## Mouse kidney proteome after ischemia-reperfusion injury on control or methionine-deprived diet [1-128 of 256]

Male mice were fed either a control diet or a short-term methionine-deprived diet, then underwent surgical renal ischemia-reperfusion injury or sham surgery, and whole kidneys were analysed. Ischemia-reperfusion injury, in which blood flow is interrupted and then restored, is a leading cause of acute kidney injury. Methionine deprivation lowers circulating methionine and kidney S-adenosylmethionine, the main cellular methyl donor, and is proposed to precondition kidney metabolism toward glucose and fatty acid oxidation.

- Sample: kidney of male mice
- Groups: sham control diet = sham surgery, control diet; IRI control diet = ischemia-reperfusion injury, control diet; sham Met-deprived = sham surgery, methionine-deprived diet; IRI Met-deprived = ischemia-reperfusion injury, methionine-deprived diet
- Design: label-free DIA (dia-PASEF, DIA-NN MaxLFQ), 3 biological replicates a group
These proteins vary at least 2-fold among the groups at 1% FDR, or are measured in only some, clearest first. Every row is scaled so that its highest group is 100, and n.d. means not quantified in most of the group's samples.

Lcn2 (Neutrophil gelatinase-associated lipocalin): sham control diet = 1, IRI control diet = 100, sham Met-deprived = 1, IRI Met-deprived = 48; Hp (Haptoglobin): sham control diet = 6, IRI control diet = 100, sham Met-deprived = 2, IRI Met-deprived = 78; Serpina3n (Serine protease inhibitor A3N): sham control diet = 5, IRI control diet = 100, sham Met-deprived = 5, IRI Met-deprived = 61; Saa1 (Serum amyloid A-1 protein): sham control diet = 1, IRI control diet = 100, sham Met-deprived = 1, IRI Met-deprived = 81; Mup20 (Major urinary protein 20): sham control diet = 7, IRI control diet = 100, sham Met-deprived = 4, IRI Met-deprived = 22; S100a9 (Protein S100-A9): sham control diet = 6, IRI control diet = 100, sham Met-deprived = 6, IRI Met-deprived = 32; Mup18/Mup6/Mup11 (Major urinary protein 18): sham control diet = 10, IRI control diet = 100, sham Met-deprived = 6, IRI Met-deprived = 33; Srxn1 (Sulfiredoxin-1): sham control diet = 8, IRI control diet = 100, sham Met-deprived = 8, IRI Met-deprived = 53; Mup3 (Major urinary protein 3): sham control diet = 6, IRI control diet = 100, sham Met-deprived = 3, IRI Met-deprived = 20; Chil3 (Chitinase-like protein 3): sham control diet = 8, IRI control diet = 100, sham Met-deprived = 14, IRI Met-deprived = 88; Mup17 (Major urinary protein 17): sham control diet = 5, IRI control diet = 100, sham Met-deprived = 6, IRI Met-deprived = 10; Hmgcs2 (Hydroxymethylglutaryl-CoA synthase, mitochondrial): sham control diet = 6, IRI control diet = 36, sham Met-deprived = 31, IRI Met-deprived = 100; Itih4 (Inter alpha-trypsin inhibitor, heavy chain 4): sham control diet = 13, IRI control diet = 98, sham Met-deprived = 18, IRI Met-deprived = 100; Pdk4 ([Pyruvate dehydrogenase (acetyl-transferring)] kinase isozyme 4, mitochondrial): sham control diet = 6, IRI control diet = 100, sham Met-deprived = 23, IRI Met-deprived = 69; Hmox1 (Heme oxygenase 1): sham control diet = 10, IRI control diet = 100, sham Met-deprived = 9, IRI Met-deprived = 55.
Apcs (Serum amyloid P-component): sham control diet = 6, IRI control diet = 100, sham Met-deprived = 17, IRI Met-deprived = 74; Saa2 (Serum amyloid A-2 protein): sham control diet = n.d., IRI control diet = 100, sham Met-deprived = 4, IRI Met-deprived = 82; Vtn (Vitronectin): sham control diet = 18, IRI control diet = 100, sham Met-deprived = 21, IRI Met-deprived = 52; Mt2 (Metallothionein-2): sham control diet = n.d., IRI control diet = 100, sham Met-deprived = 9, IRI Met-deprived = 36; Fga (Fibrinogen alpha chain): sham control diet = 28, IRI control diet = 100, sham Met-deprived = 23, IRI Met-deprived = 86; Fetub (Fetuin-B): sham control diet = 12, IRI control diet = 100, sham Met-deprived = 13, IRI Met-deprived = 39; Ltf (Lactotransferrin): sham control diet = 14, IRI control diet = 100, sham Met-deprived = 16, IRI Met-deprived = 54; Ngp (Neutrophilic granule protein): sham control diet = 7, IRI control diet = 100, sham Met-deprived = 13, IRI Met-deprived = 36; Fgg (Fibrinogen gamma chain): sham control diet = 28, IRI control diet = 100, sham Met-deprived = 24, IRI Met-deprived = 83; Ptms (Parathymosin): sham control diet = 6, IRI control diet = 7, sham Met-deprived = 100, IRI Met-deprived = 8; Ttc36 (Tetratricopeptide repeat protein 36): sham control diet = 100, IRI control diet = 18, sham Met-deprived = 89, IRI Met-deprived = 36; Agt (Angiotensinogen): sham control diet = 18, IRI control diet = 100, sham Met-deprived = 24, IRI Met-deprived = 96; Plin2 (Perilipin-2): sham control diet = n.d., IRI control diet = 100, sham Met-deprived = 17, IRI Met-deprived = 82; Cyp2a5 (Cytochrome P450 2A5): sham control diet = 17, IRI control diet = 100, sham Met-deprived = 55, IRI Met-deprived = 92; Cyp24a1 (1,25-dihydroxyvitamin D(3) 24-hydroxylase, mitochondrial): sham control diet = n.d., IRI control diet = 28, sham Met-deprived = 17, IRI Met-deprived = 100.
Fgb (Fibrinogen beta chain): sham control diet = 32, IRI control diet = 100, sham Met-deprived = 25, IRI Met-deprived = 84; Nnt (NAD(P) transhydrogenase, mitochondrial): sham control diet = 29, IRI control diet = 62, sham Met-deprived = 29, IRI Met-deprived = 100; Ambp (Protein AMBP): sham control diet = 23, IRI control diet = 100, sham Met-deprived = 24, IRI Met-deprived = 58; Adamts1 (A disintegrin and metalloproteinase with thrombospondin motifs 1): sham control diet = 16, IRI control diet = 100, sham Met-deprived = 19, IRI Met-deprived = 56; Flnc (Filamin-C): sham control diet = 17, IRI control diet = 100, sham Met-deprived = 18, IRI Met-deprived = 52; Plg (Plasminogen): sham control diet = 28, IRI control diet = 100, sham Met-deprived = 30, IRI Met-deprived = 58; Qsox1 (Sulfhydryl oxidase 1): sham control diet = 28, IRI control diet = 100, sham Met-deprived = 25, IRI Met-deprived = 86; Krt8 (Keratin, type II cytoskeletal 8): sham control diet = 26, IRI control diet = 100, sham Met-deprived = 25, IRI Met-deprived = 56; Serpina3m (Serine protease inhibitor A3M): sham control diet = 18, IRI control diet = 100, sham Met-deprived = 21, IRI Met-deprived = 63; Serpina1e (Alpha-1-antitrypsin 1-5): sham control diet = 54, IRI control diet = 100, sham Met-deprived = 27, IRI Met-deprived = 42; Chia (Acidic mammalian chitinase): sham control diet = 13, IRI control diet = 100, sham Met-deprived = 33, IRI Met-deprived = 30; Hpx (Hemopexin): sham control diet = 31, IRI control diet = 100, sham Met-deprived = 33, IRI Met-deprived = 88; Acsl4 (Long-chain-fatty-acid--CoA ligase 4): sham control diet = 29, IRI control diet = 80, sham Met-deprived = 33, IRI Met-deprived = 100; Hspb1 (Heat shock protein beta-1): sham control diet = 30, IRI control diet = 100, sham Met-deprived = 34, IRI Met-deprived = 61; Clu (Clusterin): sham control diet = 30, IRI control diet = 100, sham Met-deprived = 29, IRI Met-deprived = 61.
Lgals3 (Galectin-3): sham control diet = 29, IRI control diet = 100, sham Met-deprived = 28, IRI Met-deprived = 76; Alas1 (5-aminolevulinate synthase, non-specific, mitochondrial): sham control diet = 20, IRI control diet = 100, sham Met-deprived = 22, IRI Met-deprived = 75; Klk1 (Kallikrein-1): sham control diet = 35, IRI control diet = 100, sham Met-deprived = 33, IRI Met-deprived = 48; Sfn (14-3-3 protein sigma): sham control diet = 35, IRI control diet = 100, sham Met-deprived = 26, IRI Met-deprived = 58; Arg2 (Arginase-2, mitochondrial): sham control diet = 27, IRI control diet = 100, sham Met-deprived = 35, IRI Met-deprived = 94; Psap (Prosaposin): sham control diet = 32, IRI control diet = 44, sham Met-deprived = 100, IRI Met-deprived = 37; Itih3 (Inter-alpha-trypsin inhibitor heavy chain H3): sham control diet = 32, IRI control diet = 98, sham Met-deprived = 33, IRI Met-deprived = 100; Cyp2d9 (Cytochrome P450 2D9): sham control diet = 33, IRI control diet = 19, sham Met-deprived = 100, IRI Met-deprived = 62; Cyp4a14 (Cytochrome P450 4A14): sham control diet = 20, IRI control diet = 62, sham Met-deprived = 72, IRI Met-deprived = 100; Cryab (Alpha-crystallin B chain): sham control diet = 27, IRI control diet = 100, sham Met-deprived = 34, IRI Met-deprived = 91; Serpina3k (Serine protease inhibitor A3K): sham control diet = 53, IRI control diet = 100, sham Met-deprived = 34, IRI Met-deprived = 67; Apoc1 (Apolipoprotein C-I): sham control diet = 23, IRI control diet = 100, sham Met-deprived = n.d., IRI Met-deprived = 38; Pros1 (Vitamin K-dependent protein S): sham control diet = 30, IRI control diet = 100, sham Met-deprived = 23, IRI Met-deprived = 84; Fth1 (Ferritin heavy chain): sham control diet = 37, IRI control diet = 100, sham Met-deprived = 58, IRI Met-deprived = 97; Tnc (Tenascin): sham control diet = 33, IRI control diet = 100, sham Met-deprived = 31, IRI Met-deprived = 74.
Thbs1 (Thrombospondin-1): sham control diet = 34, IRI control diet = 100, sham Met-deprived = 40, IRI Met-deprived = 60; Sema3c (Semaphorin-3C): sham control diet = 24, IRI control diet = 100, sham Met-deprived = 15, IRI Met-deprived = 52; Slc22a8 (Organic anion transporter 3): sham control diet = 68, IRI control diet = 26, sham Met-deprived = 100, IRI Met-deprived = 61; C3 (Complement C3): sham control diet = 39, IRI control diet = 100, sham Met-deprived = 44, IRI Met-deprived = 95; Aldh1a7 (Aldehyde dehydrogenase, cytosolic 1): sham control diet = 32, IRI control diet = 68, sham Met-deprived = 46, IRI Met-deprived = 100; Acsm3 (Acyl-coenzyme A synthetase ACSM3, mitochondrial): sham control diet = 100, IRI control diet = 71, sham Met-deprived = 46, IRI Met-deprived = 37; Sparc (SPARC): sham control diet = 46, IRI control diet = 100, sham Met-deprived = 27, IRI Met-deprived = 68; Triap1 (TP53-regulated inhibitor of apoptosis 1): sham control diet = 17, IRI control diet = 30, sham Met-deprived = 100, IRI Met-deprived = 23; Kl (Klotho): sham control diet = 100, IRI control diet = 31, sham Met-deprived = 69, IRI Met-deprived = 48; Fabp1 (Fatty acid-binding protein, liver): sham control diet = 100, IRI control diet = 68, sham Met-deprived = 25, IRI Met-deprived = 63; Slc22a7 (Solute carrier family 22 member 7): sham control diet = 100, IRI control diet = 56, sham Met-deprived = 57, IRI Met-deprived = 28; Hpd (4-hydroxyphenylpyruvate dioxygenase): sham control diet = 45, IRI control diet = 32, sham Met-deprived = 100, IRI Met-deprived = 62; Ndufv3 (NADH dehydrogenase [ubiquinone] flavoprotein 3, mitochondrial): sham control diet = 38, IRI control diet = 30, sham Met-deprived = 100, IRI Met-deprived = 23; Slc34a1 (Sodium-dependent phosphate transport protein 2A): sham control diet = 100, IRI control diet = 35, sham Met-deprived = 68, IRI Met-deprived = 47; Tfrc (Transferrin receptor protein 1): sham control diet = 63, IRI control diet = 100, sham Met-deprived = 35, IRI Met-deprived = 73.
Kynu (Kynureninase): sham control diet = 26, IRI control diet = 23, sham Met-deprived = 100, IRI Met-deprived = 80; Cyp4a12a (Cytochrome P450 4A12A): sham control diet = 100, IRI control diet = 70, sham Met-deprived = 27, IRI Met-deprived = 44; Epha2 (Ephrin type-A receptor 2): sham control diet = 16, IRI control diet = 100, sham Met-deprived = 49, IRI Met-deprived = 72; Sqstm1 (Sequestosome-1): sham control diet = 28, IRI control diet = 100, sham Met-deprived = 30, IRI Met-deprived = 52; C8g (Complement component C8 gamma chain): sham control diet = 52, IRI control diet = 100, sham Met-deprived = 34, IRI Met-deprived = 57; Gc (Vitamin D-binding protein): sham control diet = 49, IRI control diet = 100, sham Met-deprived = 43, IRI Met-deprived = 88; Plau (Urokinase-type plasminogen activator): sham control diet = 32, IRI control diet = 100, sham Met-deprived = 45, IRI Met-deprived = 75; Fn1 (Fibronectin): sham control diet = 57, IRI control diet = 100, sham Met-deprived = 46, IRI Met-deprived = 75; Serpinf1 (Pigment epithelium-derived factor): sham control diet = 54, IRI control diet = 100, sham Met-deprived = 39, IRI Met-deprived = 78; Ctps1 (CTP synthase 1): sham control diet = 45, IRI control diet = 100, sham Met-deprived = 39, IRI Met-deprived = 85; C8b (Complement component C8 beta chain): sham control diet = 62, IRI control diet = 100, sham Met-deprived = 35, IRI Met-deprived = 59; Cbr3 (Carbonyl reductase [NADPH] 3): sham control diet = 32, IRI control diet = 65, sham Met-deprived = 37, IRI Met-deprived = 100; Retnlg (Resistin-like gamma): sham control diet = 21, IRI control diet = 100, sham Met-deprived = 33, IRI Met-deprived = 68; Atp5pf (ATP synthase peripheral stalk subunit F6, mitochondrial): sham control diet = 42, IRI control diet = 37, sham Met-deprived = 100, IRI Met-deprived = 29; Akap12 (A-kinase anchor protein 12): sham control diet = 41, IRI control diet = 100, sham Met-deprived = 44, IRI Met-deprived = 75.
Cpb2 (Carboxypeptidase B2): sham control diet = 30, IRI control diet = 100, sham Met-deprived = 31, IRI Met-deprived = 66; Mep1a (Meprin A subunit alpha): sham control diet = 100, IRI control diet = 77, sham Met-deprived = 98, IRI Met-deprived = 48; Arpp19 (cAMP-regulated phosphoprotein 19): sham control diet = 33, IRI control diet = 42, sham Met-deprived = 100, IRI Met-deprived = 39; Psat1 (Phosphoserine aminotransferase): sham control diet = 37, IRI control diet = 100, sham Met-deprived = 51, IRI Met-deprived = 90; Serpina1a/Serpina1c (Alpha-1-antitrypsin 1-1): sham control diet = 46, IRI control diet = 100, sham Met-deprived = 42, IRI Met-deprived = 71; Cyp2d26 (Cytochrome P450 2D26): sham control diet = 52, IRI control diet = 40, sham Met-deprived = 100, IRI Met-deprived = 68; Gprc5a (Retinoic acid-induced protein 3): sham control diet = 31, IRI control diet = 100, sham Met-deprived = 40, IRI Met-deprived = 58; Mep1b (Meprin A subunit beta): sham control diet = 91, IRI control diet = 70, sham Met-deprived = 100, IRI Met-deprived = 48; Crp (C-reactive protein): sham control diet = 32, IRI control diet = 100, sham Met-deprived = 43, IRI Met-deprived = 91; Ctsg (Cathepsin G): sham control diet = 23, IRI control diet = 100, sham Met-deprived = n.d., IRI Met-deprived = 46; Hsd17b11 (Estradiol 17-beta-dehydrogenase 11): sham control diet = 100, IRI control diet = 75, sham Met-deprived = 44, IRI Met-deprived = 39; Aacs (Acetoacetyl-CoA synthetase): sham control diet = 100, IRI control diet = 62, sham Met-deprived = 61, IRI Met-deprived = 47; Ppp1r1a (Protein phosphatase 1 regulatory subunit 1A): sham control diet = 42, IRI control diet = 34, sham Met-deprived = 100, IRI Met-deprived = 39; Sting1 (Stimulator of interferon genes protein): sham control diet = 33, IRI control diet = 100, sham Met-deprived = 39, IRI Met-deprived = 79; Sphk1 (Sphingosine kinase 1): sham control diet = 29, IRI control diet = 100, sham Met-deprived = 33, IRI Met-deprived = 70.
Egf (Pro-epidermal growth factor): sham control diet = 78, IRI control diet = 50, sham Met-deprived = 100, IRI Met-deprived = 46; Crot (Peroxisomal carnitine O-octanoyltransferase): sham control diet = 100, IRI control diet = 67, sham Met-deprived = 70, IRI Met-deprived = 47; Msmo1 (Methylsterol monooxygenase 1): sham control diet = 48, IRI control diet = 100, sham Met-deprived = 31, IRI Met-deprived = 93; Slco4c1 (Solute carrier organic anion transporter family member 4C1): sham control diet = 75, IRI control diet = 35, sham Met-deprived = 100, IRI Met-deprived = 48; Apoa4 (Apolipoprotein A-IV): sham control diet = 46, IRI control diet = 62, sham Met-deprived = 47, IRI Met-deprived = 100; Slc22a13 (Solute carrier family 22 member 13): sham control diet = 68, IRI control diet = 40, sham Met-deprived = 100, IRI Met-deprived = 44; Zfp36l1 (mRNA decay activator protein ZFP36L1): sham control diet = 32, IRI control diet = 100, sham Met-deprived = 26, IRI Met-deprived = 58; Ampd3 (AMP deaminase 3): sham control diet = 43, IRI control diet = 100, sham Met-deprived = 42, IRI Met-deprived = 73; Ahsg (Alpha-2-HS-glycoprotein): sham control diet = 44, IRI control diet = 100, sham Met-deprived = 57, IRI Met-deprived = 82; Cyp7b1 (Cytochrome P450 7B1): sham control diet = 100, IRI control diet = 59, sham Met-deprived = 72, IRI Met-deprived = 45; Fau (Ubiquitin-like FUBI-ribosomal protein eS30 fusion protein): sham control diet = 27, IRI control diet = 34, sham Met-deprived = 100, IRI Met-deprived = 42; Scgb1a1 (Uteroglobin): sham control diet = 38, IRI control diet = 100, sham Met-deprived = 34, IRI Met-deprived = 71; Serpina1b (Alpha-1-antitrypsin 1-2): sham control diet = 45, IRI control diet = 100, sham Met-deprived = 46, IRI Met-deprived = 75; Ang (Angiogenin): sham control diet = 29, IRI control diet = 100, sham Met-deprived = 29, IRI Met-deprived = 99; Cldn4 (Claudin-4): sham control diet = 35, IRI control diet = 100, sham Met-deprived = 35, IRI Met-deprived = 70.
H1-5 (Histone H1.5): sham control diet = 75, IRI control diet = 65, sham Met-deprived = 100, IRI Met-deprived = 46; Dnajc12 (DnaJ homolog subfamily C member 12): sham control diet = 86, IRI control diet = 46, sham Met-deprived = 100, IRI Met-deprived = 56; Ccn1 (CCN family member 1): sham control diet = 26, IRI control diet = 100, sham Met-deprived = n.d., IRI Met-deprived = 55; Pdzk1ip1 (PDZK1-interacting protein 1): sham control diet = 86, IRI control diet = 33, sham Met-deprived = 100, IRI Met-deprived = 50; Thbs4 (Thrombospondin-4): sham control diet = 54, IRI control diet = 100, sham Met-deprived = 29, IRI Met-deprived = 63; Cyp51a1 (Lanosterol 14-alpha demethylase): sham control diet = 100, IRI control diet = 55, sham Met-deprived = 97, IRI Met-deprived = 48; Slc25a16 (Solute carrier family 25 member 16): sham control diet = 100, IRI control diet = 53, sham Met-deprived = 72, IRI Met-deprived = 47; Adgre5 (Adhesion G protein-coupled receptor E5): sham control diet = 54, IRI control diet = 100, sham Met-deprived = 36, IRI Met-deprived = 77.

Classic injury and stress markers peak in injured kidneys on the control diet, including Lcn2 (NGAL), Serpina3n, Hmox1, Srxn1, metallothionein-2 and the acute-phase proteins Saa1, Saa2 and haptoglobin. Most of these sit at intermediate levels in injured kidneys from methionine-deprived mice. Plasma proteins such as fibrinogen chains, complement components and major urinary proteins also rise with injury; this may partly reflect blood and filtered protein retained in damaged tissue rather than local synthesis.